## Polar metabolites of human Kuramochi ovarian cancer cells, drug-naive and olaparib-adapted, with and without olaparib exposure

Kuramochi is a high-grade serous ovarian cancer cell line with BRCA2 loss, which makes it sensitive to PARP inhibitors such as olaparib. These drugs trap PARP on DNA and kill cells that cannot repair DNA by homologous recombination. A resistant population was derived from drug-naive cells by repeatedly passaging survivors under rising olaparib doses, from 1 uM and then 2.5 uM, doubling thereafter up to 320 uM. Both the drug-naive and the adapted cells were then grown either off treatment or with 320 uM olaparib for 24 h, and polar metabolites were measured by HILIC LC-MS.

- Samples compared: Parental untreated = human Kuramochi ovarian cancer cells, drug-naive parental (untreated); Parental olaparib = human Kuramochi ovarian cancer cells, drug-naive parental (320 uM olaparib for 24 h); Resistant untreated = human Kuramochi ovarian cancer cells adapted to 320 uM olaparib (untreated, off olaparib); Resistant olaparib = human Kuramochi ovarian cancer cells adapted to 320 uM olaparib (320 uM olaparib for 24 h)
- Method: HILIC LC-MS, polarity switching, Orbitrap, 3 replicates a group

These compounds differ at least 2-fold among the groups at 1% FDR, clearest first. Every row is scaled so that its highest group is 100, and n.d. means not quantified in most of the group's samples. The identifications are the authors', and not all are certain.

| name | Parental untreated | Parental olaparib | Resistant untreated | Resistant olaparib |
| --- | --- | --- | --- | --- |
| CAR 5:0 | 100 | 10 | 20 | 4 |
| CAR 4:0 | 100 | 32 | 26 | 6 |
| Pantothenic acid | 81 | 100 | 11 | 25 |
| Xanthine | 23 | 100 | 9 | 14 |
| Hypotaurine | 9 | 10 | 100 | 55 |
| Hypoxanthine | 10 | 24 | 61 | 100 |
| Taurine | 17 | 27 | 100 | 86 |
| Uracil | 6 | 20 | 78 | 100 |
| Guanosine | 7 | 21 | 54 | 100 |
| Guanine | 9 | 22 | 55 | 100 |
| N-Acetylglutamic acid | 19 | 30 | 22 | 100 |
| Acetylcarnitine | 100 | 96 | 21 | 31 |
| Inosine | 14 | 30 | 54 | 100 |
| Lactic acid | 20 | 40 | 60 | 100 |
| Adenosine | 10 | 23 | 89 | 100 |
| Cytidine | 19 | 100 | 57 | 85 |
| Carnitine | 100 | 50 | 51 | 28 |
| N-Acetylserine | 75 | 100 | 30 | 63 |
| N-Acetylalanine | 49 | 100 | 30 | 54 |
| Carnosine | 100 | 93 | 25 | 33 |
| Glycerol 3-phosphate | 25 | 82 | 51 | 100 |
| N-Acetylornithine | 55 | 100 | 33 | 100 |
| Cystathionine | 100 | 28 | 60 | 41 |
| 5'-Methylthioadenosine | 18 | 14 | 64 | 100 |
| Nicotinamide | 31 | 49 | 100 | 62 |
| UDP | 100 | 87 | 39 | 45 |
| Aspartic acid | 100 | 64 | 60 | 44 |
| Ribose 5-phosphate | 30 | 40 | 60 | 100 |
| CAR 3:0 | 100 | 74 | 85 | 40 |
| D-2-Hydroxyglutaric acid | 99 | 100 | 46 | 62 |
| UDP-glucose | 100 | 79 | 42 | 47 |
| Glutathione | 100 | 83 | 44 | 61 |

Several purine bases and nucleosides (hypoxanthine, inosine, guanosine, guanine, adenosine) and uracil are highest in the adapted cells, most of all under olaparib, and lactate follows the same pattern; xanthine instead peaks in drug-naive cells under olaparib. In contrast, carnitine and short-chain acylcarnitines such as butyryl-, valeryl- and acetylcarnitine are highest in the drug-naive cells, while taurine and hypotaurine peak in adapted cells off drug. The adapted population spent a long time in culture under selection, so its differences reflect cumulative adaptation and not only the acute drug response.